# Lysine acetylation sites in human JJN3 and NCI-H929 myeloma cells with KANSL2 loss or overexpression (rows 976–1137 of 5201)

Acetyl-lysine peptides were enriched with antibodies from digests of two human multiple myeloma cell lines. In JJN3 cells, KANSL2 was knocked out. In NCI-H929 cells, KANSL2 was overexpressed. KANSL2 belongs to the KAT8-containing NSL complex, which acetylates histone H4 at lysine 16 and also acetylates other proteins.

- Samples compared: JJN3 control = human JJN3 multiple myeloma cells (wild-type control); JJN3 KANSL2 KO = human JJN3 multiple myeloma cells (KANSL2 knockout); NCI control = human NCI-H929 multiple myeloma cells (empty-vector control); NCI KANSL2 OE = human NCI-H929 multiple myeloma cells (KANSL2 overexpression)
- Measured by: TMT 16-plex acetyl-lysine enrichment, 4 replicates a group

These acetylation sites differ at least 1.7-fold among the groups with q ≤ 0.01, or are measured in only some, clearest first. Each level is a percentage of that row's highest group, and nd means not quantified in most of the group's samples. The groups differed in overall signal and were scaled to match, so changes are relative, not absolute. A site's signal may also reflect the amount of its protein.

| gene name | site | accession | description | JJN3 control | JJN3 KANSL2 KO | NCI control | NCI KANSL2 OE |
| --- | --- | --- | --- | --- | --- | --- | --- |
| YTHDC1 | K132 | Q96MU7 | YTH domain-containing protein 1 | 70 | 100 | 35 | 40 |
| ACSL3 | K96 | O95573 | Long-chain-fatty-acid--CoA ligase 3 | 36 | 35 | 84 | 100 |
| TLK1 | K137 | Q9UKI8 | Serine/threonine-protein kinase tousled-like 1 | 100 | 66 | 41 | 26 |
| GATAD2A | K93 | Q86YP4 | Transcriptional repressor p66-alpha | 100 | 55 | 21 | 23 |
| BCAP31 | K149 | P51572 | B-cell receptor-associated protein 31 | 35 | 32 | 89 | 100 |
| CUEDC2 | K279 | Q9H467 | CUE domain-containing protein 2 | 100 | 69 | 32 | 36 |
| SRP68 | K393 | Q9UHB9 | Signal recognition particle subunit SRP68 | 37 | 32 | 92 | 100 |
| CSRP1 | K161 | P21291 | Cysteine and glycine-rich protein 1 | 42 | 32 | 85 | 100 |
| XRCC6 | K297 | P12956 | X-ray repair cross-complementing protein 6 | 26 | 24 | 99 | 100 |
| SMARCC1 | K354 | Q92922 | SWI/SNF complex subunit SMARCC1 | 100 | 84 | 25 | 31 |
| MKRN2 | K101 | Q9H000 | Probable E3 ubiquitin-protein ligase makorin-2 | 71 | 100 | 25 | 29 |
| PPP1R10 | K207 | Q96QC0 | Serine/threonine-protein phosphatase 1 regulatory subunit 10 | 77 | 100 | 34 | 39 |
| EAF1 | K150 | Q96JC9 | ELL-associated factor 1 | 83 | 100 | 33 | 32 |
| HDGF | K70 | P51858 | Hepatoma-derived growth factor | 28 | 30 | 100 | 99 |
| SAFB2 | K586 | Q14151 | Scaffold attachment factor B2 | 95 | 100 | 39 | 36 |
| AMPD1 | K287 | P23109 | AMP deaminase 1 | 31 | 19 | 93 | 100 |
| LRPPRC | K1350 | P42704 | Leucine-rich PPR motif-containing protein, mitochondrial | 28 | 26 | 100 | 95 |
| BAZ1A | K1310 | Q9NRL2 | Bromodomain adjacent to zinc finger domain protein 1A | 100 | 86 | 38 | 32 |
| MAP1B | K775 | P46821 | Microtubule-associated protein 1B | 25 | 32 | 100 | 88 |
| SEC11L3 | K23 | B4DI03 | Signal peptidase complex catalytic subunit SEC11 | 28 | 24 | 100 | 95 |
| ACSL3 | K220 | O95573 | Long-chain-fatty-acid--CoA ligase 3 | 32 | 32 | 92 | 100 |
| SEC61G | K16 | P60059 | Protein transport protein Sec61 subunit gamma | 44 | 29 | 100 | 100 |
| PES1 | K152 | O00541 | Pescadillo homolog | 85 | 100 | 31 | 36 |
| TUBB | K58 | P07437 | Tubulin beta chain | 100 | 66 | 36 | 37 |
| DLAT | K368 | P10515 | Dihydrolipoyllysine-residue acetyltransferase component of pyruvate dehydrogenase complex, mitochondrial | 77 | 31 | 90 | 100 |
| NONO | K96 | Q15233 | Non-POU domain-containing octamer-binding protein | 43 | 27 | 95 | 100 |
| KIF15 | K1009 | Q9NS87 | Kinesin-like protein KIF15 | 100 | 88 | 40 | 37 |
| ALDH9A1 | K310 | P49189 | 4-trimethylaminobutyraldehyde dehydrogenase | 44 | 38 | 100 | 80 |
| H3F3B | K28 | K7EK07 | Histone H3 | 100 | 89 | 41 | 35 |
| BOD1L1 | K3047 | Q8NFC6 | Biorientation of chromosomes in cell division protein 1-like 1 | 100 | 59 | 32 | 31 |
| TMEM31 | K6 | Q5JXX7 | Transmembrane protein 31 | 29 | 19 | 55 | 100 |
| PABPC4 | K309 | Q13310 | Polyadenylate-binding protein 4 | 37 | 28 | 100 | 100 |
| ALDH9A1 | K30 | P49189 | 4-trimethylaminobutyraldehyde dehydrogenase | 36 | 35 | 100 | 85 |
| SDHB | K274 | P21912 | Succinate dehydrogenase [ubiquinone] iron-sulfur subunit, mitochondrial | 52 | 32 | 94 | 100 |
| ARHGEF2 | K21 | Q92974 | Rho guanine nucleotide exchange factor 2 | 39 | 35 | 100 | 95 |
| RAN | K60 | P62826 | GTP-binding nuclear protein Ran | 42 | 33 | 100 | 95 |
| APEX1 | K98 | P27695 | DNA repair nuclease/redox regulator APEX1 | 34 | 37 | 100 | 87 |
| LZIC | K6 | Q8WZA0 | Protein LZIC | 100 | 91 | 33 | 29 |
| HMGN5 | K35 | P82970 | High mobility group nucleosome-binding domain-containing protein 5 | 100 | 95 | 48 | 36 |
| ARPP19 | K42 | P56211 | cAMP-regulated phosphoprotein 19 | 84 | 100 | 36 | 39 |
| RPL28 | K101 | P46779 | Large ribosomal subunit protein eL28 | 25 | 19 | 75 | 100 |
| PTGES2 | K141 | Q9H7Z7 | Prostaglandin E synthase 2 | 44 | 29 | 94 | 100 |
| RPL3 | K154 | P39023 | Large ribosomal subunit protein uL3 | 38 | 24 | 96 | 100 |
| PARP1 | K131 | P09874 | Poly [ADP-ribose] polymerase 1 | 29 | 27 | 100 | 86 |
| MICAL1 | K657 | Q8TDZ2 | [F-actin]-monooxygenase MICAL1 | 32 | 33 | 100 | 100 |
| BCL7A | K196 | Q4VC05 | B-cell CLL/lymphoma 7 protein family member A | 100 | 99 | 42 | 39 |
| WDR1 | K155 | O75083 | WD repeat-containing protein 1 | 34 | 28 | 100 | 85 |
| CLPTM1L | K530 | Q96KA5 | Lipid scramblase CLPTM1L | 31 | 20 | 94 | 100 |
| REXO4 | K87 | Q9GZR2 | RNA exonuclease 4 | 90 | 100 | 34 | 37 |
| CTTN | K235 | Q14247 | Src substrate cortactin | 41 | 35 | 96 | 100 |
| TAF4B | K179 | Q92750 | Transcription initiation factor TFIID subunit 4B | 91 | 100 | 36 | 42 |
| ASH1L | K2287 | Q9NR48 | Histone-lysine N-methyltransferase ASH1L | 33 | 38 | 100 | 98 |
| LRPPRC | K1357 | P42704 | Leucine-rich PPR motif-containing protein, mitochondrial | 38 | 31 | 100 | 92 |
| MYO1D | K582 | O94832 | Unconventional myosin-Id | 100 | 85 | 32 | 31 |
| ME2 | K26 | P23368 | NAD-dependent malic enzyme, mitochondrial | 36 | 37 | 100 | 76 |
| TPX2 | K313 | Q9ULW0 | Targeting protein for Xklp2 | 100 | 72 | 34 | 33 |
| SMARCA2 | K675 | P51531 | SWI/SNF-related matrix-associated actin-dependent regulator of chromatin subfamily A member 2 | 72 | 100 | 37 | 37 |
| ZFAND1 | K113 | Q8TCF1 | AN1-type zinc finger protein 1 | 100 | 87 | 36 | 36 |
| RANBP1 | K183 | P43487 | Ran-specific GTPase-activating protein | 97 | 100 | 39 | 41 |
| POLE4 | K90 | Q9NR33 | DNA polymerase epsilon subunit 4 | 88 | 100 | 24 | 40 |
| RAD50 | K1012 | Q92878 | DNA repair protein RAD50 | 49 | 34 | 100 | 87 |
| SMARCC1 | K359 | Q92922 | SWI/SNF complex subunit SMARCC1 | 55 | 100 | 29 | 33 |
| TBL2 | K446 | Q9Y4P3 | Transducin beta-like protein 2 | 27 | 35 | 100 | 87 |
| ATP5IF1 | K71 | Q9UII2 | ATPase inhibitor, mitochondrial | 41 | 35 | 100 | 78 |
| SLC25A20 | K158 | O43772 | Mitochondrial carnitine/acylcarnitine carrier protein | 30 | 30 | 100 | 97 |
| ALDOA | K312 | P04075 | Fructose-bisphosphate aldolase A | 82 | 100 | 42 | 38 |
| WARS2 | K333 | Q9UGM6 | Tryptophan--tRNA ligase, mitochondrial | 95 | 100 | 41 | 33 |
| DLAT | K466 | P10515 | Dihydrolipoyllysine-residue acetyltransferase component of pyruvate dehydrogenase complex, mitochondrial | 31 | 32 | 100 | 93 |
| STMN1 | K119 | P16949 | Stathmin | 84 | 100 | 41 | 35 |
| AP3B1 | K673 | O00203 | AP-3 complex subunit beta-1 | 100 | 100 | 49 | 24 |
| MYH9 | K1775 | P35579 | Myosin-9 | 100 | 95 | 46 | 33 |
| P4HB | K130 | P07237 | Protein disulfide-isomerase | 28 | 23 | 100 | 88 |
| NES | K630 | P48681 | Nestin | 28 | 26 | 100 | 83 |
| TPD52 | K120 | P55327 | Tumor protein D52 | 36 | 24 | 100 | 87 |
| COX4I1 | K140 | P13073 | Cytochrome c oxidase subunit 4 isoform 1, mitochondrial | 41 | 33 | 97 | 100 |
| RRP8 | K289 | O43159 | Ribosomal RNA-processing protein 8 | 30 | 34 | 100 | 98 |
| KMT2A | K3219 | Q03164 | Histone-lysine N-methyltransferase 2A | 100 | 77 | 36 | 36 |
| PDAP1 | K117 | Q13442 | 28 kDa heat- and acid-stable phosphoprotein | 29 | 27 | 100 | 75 |
| PPIB | K186 | P23284 | Peptidyl-prolyl cis-trans isomerase B | 32 | 25 | 91 | 100 |
| DDX19A | K46 | Q9NUU7 | ATP-dependent RNA helicase DDX19A | 99 | 100 | 30 | 39 |
| TMPO | K665 | P42166 | Lamina-associated polypeptide 2, isoform alpha | 31 | 28 | 70 | 100 |
| ALDH1L2 | K484 | Q3SY69 | Mitochondrial 10-formyltetrahydrofolate dehydrogenase | 26 | 30 | 100 | 100 |
| ATL2 | K427 | Q8NHH9 | Atlastin-2 | 36 | 33 | 100 | 95 |
| WARS1 | K102 | P23381 | Tryptophan--tRNA ligase, cytoplasmic | 39 | 35 | 100 | 89 |
| TMSB4X | K4 | P62328 | Thymosin beta-4 | 68 | 100 | 18 | 17 |
| CHD7 | K2230 | Q9P2D1 | Chromodomain-helicase-DNA-binding protein 7 | 78 | 100 | 32 | 39 |
| TCHH | K1375 | Q07283 | Trichohyalin | 100 | 89 | 35 | 26 |
| HADHB | K201 | P55084 | Trifunctional enzyme subunit beta, mitochondrial | 97 | 100 | 33 | 32 |
| PGRMC2 | K162 | O15173 | Membrane-associated progesterone receptor component 2 | 39 | 35 | 95 | 100 |
| PBXIP1 | K364 | Q96AQ6 | Pre-B-cell leukemia transcription factor-interacting protein 1 | 37 | 33 | 100 | 88 |
| ACLY | K978 | P53396 | ATP-citrate synthase | 84 | 100 | 40 | 41 |
| RBBP6 | K232 | Q7Z6E9 | E3 ubiquitin-protein ligase RBBP6 | 91 | 100 | 31 | 31 |
| DEK | K317 | P35659 | Protein DEK | 100 | 92 | 29 | 30 |
| CBX3 | K44 | Q13185 | Chromobox protein homolog 3 | 71 | 100 | 30 | 36 |
| NANS | K298 | Q9NR45 | N-acetylneuraminate-9-phosphate synthase | 36 | 33 | 100 | 96 |
| C17orf100 | K58 | A8MU93 | Uncharacterized protein C17orf100 | 100 | 83 | 28 | 30 |
| MTF2 | K23 | Q9Y483 | Metal-response element-binding transcription factor 2 | 100 | 85 | 33 | 44 |
| CLIC1 | K119 | O00299 | Chloride intracellular channel protein 1 | 97 | 100 | 43 | 38 |
| FMR1 | K128 | Q06787 | Fragile X messenger ribonucleoprotein 1 | 43 | 34 | 100 | 94 |
| VARS1 | K952 | P26640 | Valine--tRNA ligase | 100 | 94 | 42 | 38 |
| USP36 | K694 | Q9P275 | Ubiquitin carboxyl-terminal hydrolase | 96 | 100 | 36 | 38 |
| ATP5F1A | K261 | P25705 | ATP synthase F(1) complex subunit alpha, mitochondrial | 34 | 28 | 98 | 100 |
| PLPBP | K99 | O94903 | Pyridoxal phosphate homeostasis protein | 84 | 100 | 30 | 31 |
| NDUFA2 | K13 | O43678 | NADH dehydrogenase [ubiquinone] 1 alpha subcomplex subunit 2 | 94 | 100 | 38 | 39 |
| TMPO | K656 | P42166 | Lamina-associated polypeptide 2, isoform alpha | 36 | 35 | 87 | 100 |
| PCCB | K60 | P05166 | Propionyl-CoA carboxylase beta chain, mitochondrial | 100 | 87 | 38 | 24 |
| STIP1 | K237 | P31948 | Stress-induced-phosphoprotein 1 | 34 | 35 | 100 | 97 |
| TIMM44 | K217 | O43615 | Mitochondrial import inner membrane translocase subunit TIM44 | 45 | 34 | 100 | 94 |
| POLDIP3 | K110 | Q9BY77 | Polymerase delta-interacting protein 3 | 90 | 100 | 35 | 30 |
| HNRNPR | K126 | O43390 | Heterogeneous nuclear ribonucleoprotein R | 96 | 100 | 40 | 32 |
| ZRANB2 | K38 | O95218 | Zinc finger Ran-binding domain-containing protein 2 | 18 | 22 | 100 | 69 |
| IMPDH2 | K134 | P12268 | Inosine-5'-monophosphate dehydrogenase 2 | 93 | 100 | 38 | 47 |
| HN1L | K98 | A6NGP5 | Hematological and neurological expressed 1-like protein | 82 | 100 | 33 | 37 |
| HADHB | K41 | P55084 | Trifunctional enzyme subunit beta, mitochondrial | 26 | 27 | 100 | 84 |
| ABCF3 | K457 | Q9NUQ8 | ATP-binding cassette sub-family F member 3 | 93 | 100 | 35 | 46 |
| TOP1 | K443 | P11387 | DNA topoisomerase 1 | 41 | 36 | 86 | 100 |
| NFE2L3 | K219 | Q9Y4A8 | Nuclear factor erythroid 2-related factor 3 | 84 | 100 | 14 | nd |
| FOXK2 | K223 | Q01167 | Forkhead box protein K2 | 100 | 91 | 33 | 40 |
| ZNF888 | K133 | P0CJ79 | Zinc finger protein 888 | 100 | 88 | 33 | 31 |
| FASN | K213 | P49327 | Fatty acid synthase | 95 | 100 | 38 | 42 |
| RPS6KB1 | K304 | P23443 | Ribosomal protein S6 kinase beta-1 | 100 | 87 | 42 | 38 |
| PHIP | K1528 | Q8WWQ0 | PH-interacting protein | 39 | 37 | 73 | 100 |
| ZNF740 | K78 | Q8NDX6 | Zinc finger protein 740 | 100 | 86 | 30 | 32 |
| DNAJB11 | K39 | Q9UBS4 | DnaJ homolog subfamily B member 11 | 44 | 33 | 98 | 100 |
| ADAR | K944 | P55265 | Double-stranded RNA-specific adenosine deaminase | 21 | 36 | 100 | 91 |
| HDGFL2 | K494 | Q7Z4V5 | Hepatoma-derived growth factor-related protein 2 | 30 | 26 | 100 | 87 |
| KTN1 | K352 | Q86UP2 | Kinectin | 34 | 29 | 100 | 92 |
| GTPBP4 | K142 | Q9BZE4 | GTP-binding protein 4 | 40 | 35 | 93 | 100 |
| CHMP4B | K6 | Q9H444 | Charged multivesicular body protein 4b | 100 | 97 | 37 | 41 |
| ATP5PO | K90 | P48047 | ATP synthase peripheral stalk subunit OSCP, mitochondrial | 33 | 34 | 87 | 100 |
| GRPEL1 | K72 | Q9HAV7 | GrpE protein homolog 1, mitochondrial | 35 | 40 | 87 | 100 |
| ELF1 | K346 | P32519 | ETS-related transcription factor Elf-1 | 38 | 31 | 97 | 100 |
| MB21D1 | K50 | A0A7P0TBQ3 | Cyclic GMP-AMP synthase | 66 | 100 | 34 | 38 |
| ACTN4/ACTN1 | K417 | O43707 | Alpha-actinin-4 | 28 | 29 | 100 | 100 |
| NSD3 | K790 | Q9BZ95 | Histone-lysine N-methyltransferase NSD3 | 100 | 66 | 40 | 36 |
| SFPQ | K703 | P23246 | Splicing factor, proline- and glutamine-rich | 58 | 100 | 28 | 33 |
| EIF2S3 | K90 | P41091 | Eukaryotic translation initiation factor 2 subunit 3 | 34 | 27 | 82 | 100 |
| ADAR | K948 | P55265 | Double-stranded RNA-specific adenosine deaminase | 33 | 32 | 100 | 91 |
| MRPL14 | K120 | Q6P1L8 | Large ribosomal subunit protein uL14m | 42 | 36 | 100 | 90 |
| MYH9 | K74 | P35579 | Myosin-9 | 99 | 100 | 39 | 39 |
| TMEM120B | K328 | A0PK00 | Transmembrane protein 120B | 33 | 23 | 89 | 100 |
| UBA52 | K124 | P62987 | Ubiquitin-ribosomal protein eL40 fusion protein | 28 | 17 | 99 | 100 |
| ALDH4A1 | K52 | P30038 | Delta-1-pyrroline-5-carboxylate dehydrogenase, mitochondrial | 38 | 33 | 100 | 97 |
| CISD3 | K86 | P0C7P0 | CDGSH iron-sulfur domain-containing protein 3, mitochondrial | 36 | 35 | 91 | 100 |
| ELMO1 | K100 | Q92556 | Engulfment and cell motility protein 1 | 100 | 100 | 41 | 39 |
| FANCI | K1232 | Q9NVI1 | Fanconi anemia group I protein | 100 | 77 | 35 | 43 |
| ADAR | K781 | P55265 | Double-stranded RNA-specific adenosine deaminase | 31 | 26 | 89 | 100 |
| NCK1 | K79 | P16333 | Cytoplasmic protein NCK1 | 100 | 86 | 33 | 42 |
| ACACA | K1334 | Q13085 | Acetyl-CoA carboxylase 1 | 95 | 100 | 39 | 36 |
| PLPBP | K125 | O94903 | Pyridoxal phosphate homeostasis protein | 100 | 98 | 43 | 38 |
| GLDC | K514 | P23378 | Glycine dehydrogenase (decarboxylating), mitochondrial | 45 | 35 | 95 | 100 |
| HMGN3 | K20 | Q15651 | High mobility group nucleosome-binding domain-containing protein 3 | 37 | 33 | 100 | 79 |
| ZC3H13 | K573 | Q5T200 | Zinc finger CCCH domain-containing protein 13 | 81 | 100 | 37 | 37 |
| MFAP1 | K434 | P55081 | Microfibrillar-associated protein 1 | 93 | 100 | 37 | 39 |
| GFPT1 | K25 | Q06210 | Glutamine--fructose-6-phosphate aminotransferase [isomerizing] 1 | 31 | 37 | 100 | 88 |
| NDUFA4 | K10 | O00483 | Cytochrome c oxidase subunit NDUFA4 | 44 | 35 | 87 | 100 |
| FHL1 | K160 | Q13642 | Four and a half LIM domains protein 1 | 29 | 30 | 100 | 83 |
| AHNAK | K800 | Q09666 | Neuroblast differentiation-associated protein AHNAK | 83 | 100 | 38 | 37 |
| PIP4K2A | K89 | P48426 | Phosphatidylinositol 5-phosphate 4-kinase type-2 alpha | 98 | 100 | 45 | 39 |
| BANP | K331 | Q8N9N5 | Protein BANP | 100 | 77 | 38 | 30 |
| TST | K236 | Q16762 | Thiosulfate sulfurtransferase | 45 | 36 | 100 | 91 |
| LRRC59 | K207 | Q96AG4 | Leucine-rich repeat-containing protein 59 | 28 | 21 | 79 | 100 |